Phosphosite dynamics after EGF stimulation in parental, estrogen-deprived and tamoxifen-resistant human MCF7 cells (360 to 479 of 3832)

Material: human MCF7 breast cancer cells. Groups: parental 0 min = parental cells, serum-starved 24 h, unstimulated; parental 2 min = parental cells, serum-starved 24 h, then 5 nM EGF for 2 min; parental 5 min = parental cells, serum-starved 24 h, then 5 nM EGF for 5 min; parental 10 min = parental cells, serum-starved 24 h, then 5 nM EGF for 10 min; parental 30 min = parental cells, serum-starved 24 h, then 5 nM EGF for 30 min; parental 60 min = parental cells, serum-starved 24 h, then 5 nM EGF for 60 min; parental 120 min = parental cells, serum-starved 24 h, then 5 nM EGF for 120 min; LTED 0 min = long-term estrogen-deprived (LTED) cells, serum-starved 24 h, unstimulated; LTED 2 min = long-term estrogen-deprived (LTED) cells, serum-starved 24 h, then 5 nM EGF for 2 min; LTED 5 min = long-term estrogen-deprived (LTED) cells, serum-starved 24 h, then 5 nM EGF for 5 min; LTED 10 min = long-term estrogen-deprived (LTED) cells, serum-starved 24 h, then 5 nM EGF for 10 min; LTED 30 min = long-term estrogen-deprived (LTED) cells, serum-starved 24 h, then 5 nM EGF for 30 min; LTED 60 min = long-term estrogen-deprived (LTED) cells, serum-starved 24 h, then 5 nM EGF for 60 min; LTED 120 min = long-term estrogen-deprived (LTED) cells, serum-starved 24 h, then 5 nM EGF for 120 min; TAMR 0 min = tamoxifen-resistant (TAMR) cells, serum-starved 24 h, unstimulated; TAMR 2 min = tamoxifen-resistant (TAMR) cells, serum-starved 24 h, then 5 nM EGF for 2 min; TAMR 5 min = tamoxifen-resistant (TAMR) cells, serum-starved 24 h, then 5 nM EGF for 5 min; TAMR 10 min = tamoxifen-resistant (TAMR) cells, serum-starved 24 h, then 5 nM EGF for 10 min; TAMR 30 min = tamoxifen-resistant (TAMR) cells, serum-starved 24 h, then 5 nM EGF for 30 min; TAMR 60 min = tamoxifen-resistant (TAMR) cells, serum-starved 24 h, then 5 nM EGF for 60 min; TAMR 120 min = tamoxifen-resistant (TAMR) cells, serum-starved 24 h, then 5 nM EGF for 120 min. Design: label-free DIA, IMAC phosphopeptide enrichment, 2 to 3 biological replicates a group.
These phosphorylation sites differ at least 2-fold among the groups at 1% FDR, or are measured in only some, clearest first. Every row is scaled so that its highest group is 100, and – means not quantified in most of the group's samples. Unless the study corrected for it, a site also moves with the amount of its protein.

| gene | site | accession | parental 0 min | parental 2 min | parental 5 min | parental 10 min | parental 30 min | parental 60 min | parental 120 min | LTED 0 min | LTED 2 min | LTED 5 min | LTED 10 min | LTED 30 min | LTED 60 min | LTED 120 min | TAMR 0 min | TAMR 2 min | TAMR 5 min | TAMR 10 min | TAMR 30 min | TAMR 60 min | TAMR 120 min |
| --- | --- | --- | --- | --- | --- | --- | --- | --- | --- | --- | --- | --- | --- | --- | --- | --- | --- | --- | --- | --- | --- | --- | --- |
| EMD | S8 | P50402 | 7 | 10 | 10 | 9 | 8 | 10 | 7 | 79 | 96 | 80 | 87 | 74 | 82 | 100 | 42 | 26 | 36 | 27 | 25 | 33 | 27 |
| SYTL2 | S511 | Q9HCH5 | 33 | 34 | 24 | 30 | 33 | 31 | 31 | 95 | 97 | 72 | 92 | 88 | 93 | 100 | 43 | 14 | 11 | 31 | 44 | 41 | 41 |
| ARHGAP5 | S1202 | Q13017 | 3 | 9 | 29 | 34 | 4 | 3 | 3 | 18 | 22 | 76 | 100 | 64 | 51 | 29 | 23 | 22 | 43 | 48 | 22 | 13 | 9 |
| SYTL2 | S344 | Q9HCH5 | 4 | 8 | 17 | 13 | 6 | 9 | 5 | 26 | 70 | 100 | 75 | 71 | 45 | 37 | 7 | 26 | 42 | 31 | 21 | 17 | 15 |
| MGRN1 | S515 | O60291 | 100 | 60 | 28 | 50 | 75 | 95 | 99 | 67 | 30 | 15 | 23 | 30 | 45 | 74 | 16 | – | – | 5 | 10 | 9 | 15 |
| BOD1L1 | S800 | Q8NFC6 | 8 | – | 15 | 15 | 8 | 6 | 10 | 5 | – | 52 | 73 | 19 | 12 | 7 | – | 40 | 100 | 99 | 46 | 21 | 9 |
| AHNAK | S4425 and/or T4430 | Q09666 | 61 | 37 | 39 | 42 | 34 | 46 | 49 | 96 | 100 | 83 | 72 | 95 | 83 | 94 | 13 | 9 | – | 9 | 9 | 10 | 8 |
| LEO1 | S630 | Q8WVC0 | 32 | 33 | 30 | 29 | 32 | 35 | 32 | 87 | 92 | 100 | 96 | 99 | 87 | 93 | 26 | 23 | 24 | 23 | 24 | 26 | 25 |
| KIAA1217 | S1461 | Q5T5P2 | 44 | 46 | 46 | 42 | 41 | 42 | 39 | 18 | 20 | 20 | 17 | 17 | 20 | 18 | 56 | 89 | 100 | 69 | 69 | 66 | 63 |
| TANK | S129 | Q92844 | 72 | 93 | 81 | 70 | 83 | 79 | 81 | 77 | 100 | 91 | 89 | 83 | 70 | 85 | – | – | 7 | – | – | – | – |
| LEO1 | S658 | Q8WVC0 | 24 | 27 | 25 | 26 | 29 | 27 | 28 | 96 | 89 | 99 | 83 | 90 | 90 | 100 | 21 | 19 | 17 | 17 | 22 | 18 | 19 |
| USP8 | T692 | P40818 | 2 | – | – | 4 | 2 | 2 | – | 95 | 80 | 78 | 100 | 87 | 94 | 83 | – | – | – | – | – | – | – |
| ARHGAP5 | S1195 | Q13017 | 7 | 7 | 14 | 25 | 30 | 27 | 17 | 34 | 43 | 37 | 56 | 81 | 92 | 100 | 19 | 24 | 34 | 35 | 67 | 84 | 60 |
| PLEKHG2 | T445 and/or S450 | Q9H7P9 | 78 | 90 | 89 | 78 | 79 | 70 | 56 | 60 | 70 | 100 | 87 | 70 | 59 | 68 | 24 | 9 | 9 | 9 | 13 | 13 | 17 |
| KIF1A | S1528 and/or S1532 | Q12756 | – | – | – | – | 4 | – | 2 | 81 | 79 | 72 | 74 | 91 | 87 | 100 | 9 | 9 | 8 | 10 | 7 | – | 10 |
| DNPH1 | S12 | O43598 | 14 | 8 | 14 | 13 | 16 | 13 | 13 | 8 | 6 | 3 | 12 | 11 | 10 | 11 | 58 | 56 | 67 | 37 | 100 | 85 | 43 |
| APMAP | T19 | Q9HDC9 | 15 | 14 | 18 | 16 | 21 | 17 | 16 | 80 | 75 | 93 | 100 | 97 | 78 | 89 | 48 | 83 | 83 | 60 | 53 | 69 | 44 |
| DNAJC8 | S35 | O75937 | – | – | 8 | – | 7 | 7 | 9 | 37 | 47 | 44 | 52 | 54 | 33 | 36 | 28 | 52 | 100 | 47 | 49 | 34 | 27 |
| PHF14 | S835 | O94880 | 9 | 9 | 29 | 69 | 35 | 16 | 12 | 14 | 22 | 68 | 100 | 73 | 52 | 27 | 13 | 53 | 98 | 91 | 72 | 49 | 27 |
| FLNA | S2284 | P21333 | – | – | 6 | 12 | – | – | – | 93 | 89 | 81 | 88 | 87 | 91 | 100 | 88 | 77 | 61 | 65 | 70 | 88 | 77 |
| NOP2 | S67 | P46087 | 36 | 34 | 27 | 28 | 28 | 28 | 30 | 22 | 17 | 13 | 16 | 13 | 13 | 14 | 100 | 91 | 66 | 79 | 75 | 85 | 55 |
| DENND4C | S989 | Q5VZ89 | 14 | 20 | 8 | 9 | 16 | 13 | 9 | 15 | 12 | 12 | 9 | 17 | 17 | 12 | 100 | 77 | 63 | 61 | 79 | 84 | 99 |
| FAM83G | S760 | A6ND36 | 31 | 33 | 32 | 34 | 31 | 34 | 32 | 70 | 84 | 96 | 92 | 100 | 79 | 86 | 24 | 16 | 25 | 29 | 26 | 25 | 29 |
| FLNA | S1084 | P21333 | 13 | 13 | 12 | 9 | 10 | 10 | 9 | 87 | 100 | 85 | 71 | 83 | 72 | 70 | 69 | 94 | 69 | 59 | 63 | 55 | 44 |
| KLF13 | S162 | Q9Y2Y9 | 100 | 88 | 85 | 100 | 94 | 91 | 83 | 4 | 2 | 3 | – | – | – | 14 | – | – | – | – | – | – | – |
| AHNAK | S332 | Q09666 | 14 | 13 | 18 | 12 | 11 | 12 | 9 | 40 | 40 | 62 | 50 | 51 | 43 | 28 | 20 | 46 | 100 | 29 | 26 | 23 | 14 |
| PHF2 | S899 | O75151 | 9 | 9 | 10 | 9 | 21 | 20 | 24 | 24 | 21 | 19 | 13 | 27 | 38 | 59 | 34 | 27 | 17 | 20 | 45 | 82 | 100 |
| PBRM1 | S39 | Q86U86 | 11 | 11 | 16 | 41 | 26 | 15 | 16 | 16 | 17 | 28 | 59 | 73 | 51 | 29 | 19 | 49 | 89 | 83 | 100 | 64 | 33 |
| SLCO4A1 | S50 | Q96BD0 | 10 | 13 | 14 | 17 | 11 | 11 | 10 | 16 | 21 | 22 | 26 | 18 | 16 | 14 | 71 | 73 | 99 | 100 | 70 | 63 | 54 |
| SRP68 | S267 | Q9UHB9 | 7 | 8 | 6 | 13 | 22 | 22 | 14 | 7 | 10 | 8 | 14 | 51 | 60 | 27 | 11 | 11 | 14 | 19 | 74 | 100 | 49 |
| WDR44 | S262 | Q5JSH3 | 11 | 12 | 14 | 14 | 11 | 11 | 10 | 37 | 35 | 54 | 48 | 43 | 41 | 35 | 48 | 96 | 100 | 64 | 54 | 48 | 44 |
| TMEM230 | S24 | Q96A57 | 21 | 18 | 28 | 27 | 15 | 15 | 18 | 21 | 14 | 19 | 15 | 14 | 12 | 12 | 50 | 99 | 100 | 65 | 42 | 33 | 34 |
| SNX2 | S119 | O60749 | 38 | 40 | 34 | 37 | 39 | 40 | 39 | 25 | 19 | 16 | 21 | 23 | 25 | 25 | 100 | 56 | 51 | 83 | 91 | 99 | 92 |
| PDCD4 | S457 | Q53EL6 | 33 | 47 | 78 | 100 | 57 | 37 | 32 | 10 | 10 | 21 | 31 | 23 | 15 | 9 | 17 | 30 | 45 | 50 | 35 | 20 | 13 |
| MAST4 | S1370 | O15021 | 100 | 73 | 53 | 50 | 69 | 78 | 78 | 15 | 8 | 9 | 10 | 9 | 14 | 12 | 9 | 6 | 8 | 7 | 9 | 9 | 12 |
| SH3D19 | S65 | Q5HYK7 | 33 | 26 | 36 | 32 | 32 | 31 | 32 | 100 | 85 | 99 | 88 | 87 | 92 | 79 | 11 | 14 | 15 | 17 | 19 | 14 | 15 |
| DMXL2 | S2399 | Q8TDJ6 | 9 | 7 | 13 | 11 | 10 | 10 | 9 | 39 | 48 | 100 | 94 | 68 | 58 | 50 | – | 8 | 7 | – | – | – | – |
| FLNA | S1533 | P21333 | – | – | 7 | 8 | – | – | – | 50 | 39 | 61 | 100 | 74 | 67 | 56 | 78 | 88 | 67 | 72 | 51 | 52 | 41 |
| KALRN | S1799 | O60229 | 96 | 89 | 75 | 76 | 88 | 94 | 90 | 100 | 89 | 74 | 79 | 76 | 81 | 98 | 23 | 24 | 21 | 19 | 22 | 18 | 24 |
| SEPTIN9 | T142 | Q9UHD8 | 77 | 100 | 80 | 65 | 90 | 96 | 86 | 42 | 55 | 43 | 50 | 47 | 47 | 62 | 33 | 19 | 14 | 24 | 29 | 31 | 31 |
| ARPP19 | S104 | P56211 | 9 | 7 | 6 | 6 | 7 | 7 | 10 | 87 | 100 | 67 | 64 | 64 | 77 | 85 | 10 | 6 | 6 | 5 | 3 | 7 | 6 |
| GRAMD2B | S252 | Q96HH9 | 9 | 13 | 13 | 7 | 11 | 17 | 12 | 18 | 19 | 20 | 16 | 19 | 20 | 21 | 90 | 70 | – | 75 | 82 | 91 | 100 |
| NCAM2 | S786 | O15394 | 12 | – | 6 | 8 | 5 | 5 | 10 | 7 | – | – | 5 | – | – | – | 87 | 84 | 95 | 88 | 75 | 100 | 97 |
| ERBB3 | S982 | P21860 | 67 | 60 | 49 | 46 | 47 | 47 | 55 | 96 | 92 | 90 | 100 | 82 | 68 | 93 | 18 | 22 | 29 | 17 | 24 | 19 | 25 |
| ATP8B1 | S1207 | O43520 | 21 | 28 | 25 | 25 | 26 | 30 | 34 | – | – | 5 | – | – | – | – | 53 | 100 | 100 | 62 | 67 | 58 | 74 |
| EPS8 | S476 | Q12929 | 15 | 24 | 32 | 23 | 18 | 17 | 15 | 50 | 62 | 100 | 93 | 62 | 69 | 52 | 12 | 27 | 35 | 20 | 18 | 11 | 10 |
| KATNIP | S777 | O60303 | 73 | 82 | 89 | 61 | 81 | 62 | 100 | 65 | 58 | 38 | 54 | 69 | 52 | 73 | 18 | 6 | 4 | 24 | – | 5 | 12 |
| TAOK1 | S9 | Q7L7X3 | 16 | 13 | 15 | 15 | 17 | 16 | 14 | 51 | 42 | 55 | 57 | 59 | 74 | 50 | 21 | 58 | 100 | 24 | 26 | 25 | 24 |
| FAM83H | S523 | Q6ZRV2 | 100 | 93 | 77 | 81 | 87 | 88 | 96 | 79 | 84 | 67 | 67 | 67 | 69 | 76 | 28 | 17 | 13 | 15 | 18 | 22 | 25 |
| CCAR2 | S124 | Q8N163 | 4 | 9 | 48 | 17 | 6 | 5 | 7 | 4 | 19 | 49 | 43 | 17 | 14 | 10 | 13 | 31 | 100 | 88 | 29 | 17 | 9 |
| TANC2 | S22 | Q9HCD6 | – | – | 45 | 72 | 43 | 21 | – | – | 14 | 43 | 54 | 41 | 28 | 13 | 5 | 33 | 100 | 98 | 81 | 37 | 20 |
| JPH1 | S479 | Q9HDC5 | 10 | 5 | 5 | 9 | 9 | 9 | 9 | 90 | 92 | 93 | 71 | 75 | 71 | 100 | 13 | 12 | 10 | 16 | 11 | 11 | 12 |
| IRX2 | S186 | Q9BZI1 | 98 | 98 | 78 | 87 | 95 | 100 | 97 | 20 | 21 | 18 | 17 | 19 | 18 | 18 | 58 | 59 | 61 | 60 | 64 | 66 | 72 |
| CDK5RAP2 | S1238 | Q96SN8 | 21 | 22 | 22 | 15 | 21 | 22 | 20 | 91 | 81 | 81 | 88 | 89 | 89 | 100 | 31 | 24 | 27 | – | 26 | 27 | – |
| KCNK2 | S366 | O95069 | 100 | 63 | 78 | 68 | 80 | 69 | 74 | 8 | 5 | 1 | – | 4 | – | – | 19 | 15 | 14 | 14 | 19 | 21 | 7 |
| BRIP1 | S1237 | Q9BX63 | 87 | 83 | 74 | 75 | 86 | 89 | 100 | 73 | 75 | 75 | 66 | 72 | 74 | 92 | 31 | 21 | 19 | 16 | 15 | – | 20 |
| CLMN | S619 | Q96JQ2 | 11 | <1 | 11 | 8 | 8 | 15 | 20 | 100 | 81 | 88 | 60 | 66 | 100 | 87 | 48 | 48 | 45 | 43 | 31 | 23 | 42 |
| ANK3 | S4342 | Q12955 | 10 | 11 | 10 | 23 | 12 | 6 | 4 | 51 | 100 | 81 | 61 | 92 | 51 | 50 | 66 | 64 | 71 | 63 | 49 | 42 | 50 |
| AHNAK | S4850 | Q09666 | 70 | 45 | 77 | 100 | 39 | 59 | 49 | 84 | 91 | 88 | 75 | 72 | 65 | 76 | 13 | 4 | 15 | 16 | 11 | 11 | 8 |
| WDR62 | S1144 | O43379 | 26 | 24 | 12 | 22 | 20 | 23 | 22 | 100 | 88 | 88 | 99 | 98 | 81 | 84 | – | 12 | 13 | 9 | 14 | 12 | 7 |
| DENND2C | S271 | Q68D51 | 57 | 100 | 100 | 75 | 67 | 51 | 47 | – | – | – | – | – | – | – | 9 | 28 | 36 | 4 | 7 | 3 | 9 |
| SLC4A7 | S233 | Q9Y6M7 | 13 | 16 | 19 | 13 | 9 | 13 | 16 | 35 | 34 | 30 | 31 | 24 | 22 | 27 | 100 | 99 | 86 | 82 | 62 | 86 | 69 |
| STMN1 | S16 | P16949 | 13 | 16 | 17 | 16 | 16 | 16 | 13 | 71 | 57 | 68 | 76 | 93 | 100 | 84 | 17 | 37 | 32 | 25 | 28 | 23 | 17 |
| SF3B1 | S400 | O75533 | 14 | 13 | 15 | 13 | 17 | 16 | 13 | 13 | 10 | 6 | 9 | 10 | 13 | 12 | 87 | 83 | 63 | 92 | 79 | 100 | 91 |
| MINDY1 | S103 | Q8N5J2 | 8 | 19 | 58 | 58 | 11 | 11 | 10 | 14 | 39 | 96 | 100 | 49 | 39 | 20 | 2 | 9 | 44 | 24 | 11 | 7 | 3 |
| UACA | S1353 | Q9BZF9 | 18 | 22 | 21 | 23 | 20 | 19 | 19 | 85 | 78 | 76 | 100 | 95 | 99 | 85 | 35 | 46 | 62 | 44 | 46 | 39 | 35 |
| ERCC6L | S14 | Q2NKX8 | 69 | 59 | 58 | 57 | 58 | 53 | 50 | 82 | 81 | 73 | 78 | 79 | 100 | 77 | 20 | 25 | 23 | 16 | 19 | 17 | 16 |
| RANBP2 | S1869 | P49792 | 10 | 7 | 34 | 58 | 32 | 20 | – | 19 | – | 63 | 100 | 89 | 64 | – | 17 | 32 | 79 | 81 | 58 | 38 | 22 |
| EPB41L1 | S546 and/or T550 | Q9H4G0 | 91 | 98 | 74 | 68 | 91 | 98 | 100 | 84 | 77 | 61 | 63 | 69 | 60 | 70 | 23 | 14 | 9 | 9 | 7 | 14 | 12 |
| FAM83H | S998 | Q6ZRV2 | 75 | 80 | 88 | 100 | 79 | 69 | 72 | 68 | 73 | 72 | 61 | 82 | 70 | 61 | 15 | 13 | 23 | 27 | 21 | 23 | 18 |
| DLG5 | T1011 | Q8TDM6 | 92 | 96 | 87 | 87 | 71 | 100 | 81 | 17 | 8 | 22 | 12 | 10 | 15 | 20 | 17 | 3 | 4 | 9 | 14 | 5 | 16 |
| IRS1 | S531 | P35568 | 42 | 58 | 91 | 100 | 78 | 56 | 57 | 7 | 10 | 16 | – | 15 | – | – | 17 | 13 | 16 | 21 | 21 | 21 | 17 |
| NOS1AP | T264 | O75052 | 55 | 32 | 27 | 45 | 30 | – | 53 | 38 | 37 | 71 | 81 | 44 | 40 | 100 | 4 | – | 4 | 7 | 6 | 4 | – |
| MDC1 | S1086 | Q14676 | 8 | – | – | 8 | 5 | 6 | – | 7 | – | 7 | 6 | – | 7 | 5 | 100 | 42 | 48 | 84 | 77 | 87 | 86 |
| TOMM34 | S186 | Q15785 | 26 | 24 | 20 | 22 | 28 | 29 | 33 | 68 | 73 | 74 | 77 | 83 | 83 | 100 | 38 | 35 | 37 | 32 | 37 | 52 | 52 |
| RIMS2 | S400 | Q9UQ26 | 10 | – | 9 | – | 8 | 11 | 11 | 98 | 88 | 91 | 92 | 85 | 81 | 100 | 61 | 56 | 53 | 35 | 39 | 44 | 36 |
| UBE4B | S803 | O95155 | 61 | 62 | 60 | 60 | 63 | 61 | 50 | 96 | 96 | 92 | 93 | 100 | 92 | 91 | 20 | 21 | 28 | 19 | 23 | 22 | 21 |
| CEP152 | S1461 | O94986 | 84 | 100 | 63 | 61 | 63 | 69 | 72 | 69 | 78 | 58 | 76 | 72 | 70 | 86 | 17 | 18 | 18 | 18 | 19 | 16 | 19 |
| MAP2K1 | S218 | Q02750 | – | 15 | 21 | – | – | – | – | – | 57 | 88 | 19 | 7 | 7 | – | – | 31 | 100 | 49 | 13 | 7 | 5 |
| NCAM2 | S765 | O15394 | 30 | 28 | 23 | 25 | 26 | 27 | 29 | 24 | 24 | 20 | 22 | 17 | 18 | 17 | 100 | 61 | 54 | 75 | 79 | 82 | 79 |
| LYSMD2 | S29 | Q8IV50 | 3 | 7 | 6 | 5 | 4 | 3 | 6 | 100 | 89 | 88 | 61 | 58 | 40 | 67 | 4 | 3 | – | 5 | 2 | 2 | 2 |
| SNX1 | S72 | Q13596 | 85 | 86 | 78 | 82 | 85 | 100 | 94 | 81 | 82 | 70 | 68 | 75 | 76 | 88 | 21 | 15 | 20 | 15 | 17 | 19 | 17 |
| MICALL2 | S143 | Q8IY33 | 100 | 92 | 92 | 78 | 88 | 96 | 91 | 78 | 97 | 82 | 74 | 81 | 73 | 90 | 23 | 9 | 7 | 20 | 22 | 27 | 27 |
| AHNAK | S5731 | Q09666 | 90 | 87 | 100 | 87 | 66 | 80 | 63 | 35 | 46 | 41 | 43 | 33 | 31 | 29 | 9 | 10 | 11 | 10 | 9 | 8 | 5 |
| AKAP9 | S3842 | Q99996 | 15 | 10 | 23 | 34 | 17 | 9 | 13 | 35 | 36 | 79 | 100 | 78 | 68 | 39 | 4 | 12 | 27 | 28 | 23 | 11 | 9 |
| ADD1 | S586 | P35611 | 100 | 63 | 60 | 80 | 84 | 21 | 79 | 13 | 80 | 44 | 19 | 34 | 26 | 34 | 4 | 2 | 1 | 2 | 2 | 1 | 2 |
| SLC7A5 | S31 | Q01650 | 71 | 65 | 66 | 78 | 85 | 100 | 68 | 17 | 13 | 15 | – | 16 | 14 | 16 | – | 6 | – | – | – | 6 | – |
| ACACA | S488 | Q13085 | 24 | 26 | 28 | 26 | 31 | 27 | 24 | 90 | 89 | 82 | 95 | 82 | 100 | 94 | 19 | 17 | 17 | 17 | 25 | 20 | 20 |
| TANC2 | S1545 | Q9HCD6 | 94 | 98 | 88 | 98 | 100 | 100 | 96 | 52 | 53 | 47 | 49 | 35 | 54 | 59 | 15 | 14 | 25 | 12 | 18 | 15 | 21 |
| ZNF608 | S964 | Q9ULD9 | 100 | 98 | 90 | 84 | 89 | 85 | 86 | 16 | 11 | 14 | 14 | 15 | 15 | 15 | 10 | – | 8 | 9 | 9 | 10 | 10 |
| FAM83H | S936 | Q6ZRV2 | 100 | 88 | 79 | 87 | 85 | 89 | 88 | 67 | 62 | 62 | 58 | 56 | 62 | 70 | 26 | 15 | 16 | 15 | 18 | 22 | 26 |
| LIMA1 | S609 | Q9UHB6 | 22 | 26 | 20 | 20 | 21 | 22 | 20 | 94 | 100 | 88 | 91 | 92 | 86 | 86 | 82 | 77 | 80 | 66 | 78 | 74 | 71 |
| ATG16L1 | S289 and/or S290 | Q676U5 | 6 | – | 16 | 12 | – | 7 | 6 | 39 | 51 | 96 | 100 | – | 50 | 39 | 37 | 21 | – | 68 | 50 | 42 | 32 |
| PUM2 | S102 | Q8TB72 | 66 | 100 | 70 | 84 | 73 | 76 | 81 | 44 | 42 | 39 | 31 | 26 | 51 | 47 | 10 | 17 | 6 | 14 | 18 | 16 | 13 |
| AHNAK | S5749 | Q09666 | 100 | 92 | 74 | 82 | 91 | 85 | 94 | 93 | 79 | 45 | 43 | 45 | 48 | 67 | 29 | 6 | 4 | 9 | 9 | 14 | 15 |
| CEP131 | S114 | Q9UPN4 | – | – | 50 | 33 | – | 5 | – | – | – | 48 | 53 | 17 | – | 7 | 5 | 22 | 66 | 100 | 37 | 28 | 14 |
| CDK17 | S75 | Q00537 | 3 | 3 | 5 | 3 | 2 | 4 | 4 | 18 | 20 | 28 | 16 | 25 | 22 | 18 | 42 | 100 | 96 | 60 | 63 | 40 | 39 |
| LARP1 | T376 | Q6PKG0 | 4 | 28 | 85 | 51 | 11 | 17 | 13 | 19 | 54 | 100 | 92 | 59 | 40 | 33 | 4 | 43 | 98 | 76 | 45 | 33 | 18 |
| ACACA | S5 | Q13085 | 8 | 6 | 13 | 24 | 11 | 7 | 7 | 40 | 44 | 61 | 90 | 100 | 95 | 48 | 3 | 17 | 16 | 22 | 17 | 12 | 6 |
| GLCCI1 | S406 | Q86VQ1 | 14 | 12 | 16 | 17 | 18 | 17 | 7 | 76 | 37 | 76 | 100 | 93 | 96 | 85 | 4 | – | – | 4 | 7 | 7 | 4 |
| CAMSAP1 | S629 | Q5T5Y3 | 8 | 5 | 11 | 5 | 10 | 6 | 7 | 6 | 7 | 8 | 9 | 6 | 10 | 6 | 46 | 88 | 100 | 41 | 28 | 23 | 21 |
| PPP1R13L | S84 | Q8WUF5 | 60 | 79 | 58 | 72 | 73 | 80 | 82 | – | 72 | – | 88 | 59 | – | 100 | 37 | 3 | 20 | 25 | 21 | 30 | – |
| MARCKS | S27 | P29966 | 22 | 10 | 30 | 16 | 7 | 29 | 27 | 73 | 42 | 68 | 95 | 85 | 100 | 95 | 1 | 5 | – | 2 | <1 | 2 | – |
| RTN1 | S352 | Q16799 | 18 | 18 | 17 | 14 | 14 | 17 | 15 | – | 5 | 6 | – | – | – | – | 98 | 61 | 66 | 88 | 85 | 88 | 100 |
| ARAF | S257 | P10398 | 66 | 91 | 100 | 78 | 82 | 78 | 69 | 32 | 44 | 45 | 40 | 52 | 29 | 32 | 34 | 9 | 13 | 22 | 19 | 21 | 22 |
| RAPGEF6 | S644 | Q8TEU7 | 6 | 8 | 9 | 5 | 6 | 7 | 5 | 24 | 39 | 52 | 21 | 17 | 17 | 17 | 35 | 96 | 100 | 58 | 29 | 36 | 35 |
| AHNAK | S212 | Q09666 | 86 | 76 | 71 | 51 | 100 | 93 | 85 | 70 | 68 | 55 | 38 | 57 | 51 | 61 | 11 | 1 | – | – | 4 | – | 5 |
| LRRC1 | S456 | Q9BTT6 | 11 | 18 | 25 | 12 | 12 | 13 | 11 | 51 | 100 | 97 | 60 | 74 | 55 | 52 | 38 | 67 | 83 | 59 | 47 | 43 | 36 |
| PPP1R12A | S995 | O14974 | 17 | 26 | 21 | 29 | 37 | 46 | 41 | 32 | 32 | 38 | 38 | 49 | 81 | 87 | 62 | 60 | 50 | 63 | 64 | 100 | 98 |
| ZNF638 | S383 | Q14966 | 11 | 12 | 37 | 54 | 14 | 14 | 10 | 11 | 15 | 35 | 72 | 34 | 20 | 13 | 12 | 30 | 100 | 87 | 44 | 21 | 12 |
| GOLM1 | T255 | Q8NBJ4 | – | – | – | – | – | – | – | 6 | 4 | 3 | 5 | 5 | 3 | 2 | 75 | 76 | 59 | 100 | 47 | 48 | 64 |
| HACD3 | S135 | Q9P035 | 14 | 12 | 18 | 19 | 40 | 47 | 37 | 28 | 27 | 29 | 41 | 55 | 100 | 88 | 22 | 23 | 26 | 29 | 66 | 91 | 84 |
| PPP1R13L | S183 and/or S187 | Q8WUF5 | – | 8 | 50 | 41 | 16 | 4 | 4 | 11 | 24 | 96 | 100 | 69 | 54 | 18 | 3 | 8 | 19 | 14 | 8 | 7 | – |
| SLC9A1 | S796 | P19634 | 7 | 8 | 21 | 14 | 10 | 4 | 4 | 11 | 20 | 29 | 64 | 16 | 33 | 10 | 17 | 63 | 100 | 46 | 29 | 22 | 19 |
| MTMR6 | S561 | Q9Y217 | 46 | 62 | 86 | 100 | 82 | 67 | 58 | 46 | 60 | 76 | 96 | 98 | 87 | 71 | 17 | 24 | 49 | 44 | 38 | 32 | 26 |
| PLCH1 | S970 | Q4KWH8 | 18 | 24 | 25 | 22 | 15 | 16 | 14 | 58 | 70 | 71 | 67 | 57 | 67 | 53 | 68 | 77 | 100 | 63 | 78 | 75 | 70 |
| IGSF9 | S809 | Q9P2J2 | 69 | 100 | 68 | 71 | 76 | 72 | 70 | – | – | 13 | 13 | 21 | 21 | 17 | 8 | 3 | 4 | 8 | 8 | 10 | 13 |
| BAHD1 | S121 | Q8TBE0 | 4 | 13 | 35 | 49 | 12 | 6 | 6 | 8 | 6 | 67 | 82 | 45 | 32 | 17 | 5 | 23 | 87 | 100 | 45 | 28 | 9 |
| AKAP13 | T2467 | Q12802 | 16 | 16 | 17 | 16 | 17 | 19 | 18 | 17 | 15 | 10 | 20 | 20 | 17 | 22 | 81 | 100 | 58 | 74 | 74 | 85 | 70 |
| SIPA1L1 | S255 | O43166 | 33 | 42 | 40 | 39 | 44 | 51 | 51 | 95 | 100 | 82 | 64 | 97 | 89 | 100 | 45 | 16 | 11 | 34 | 35 | 41 | 53 |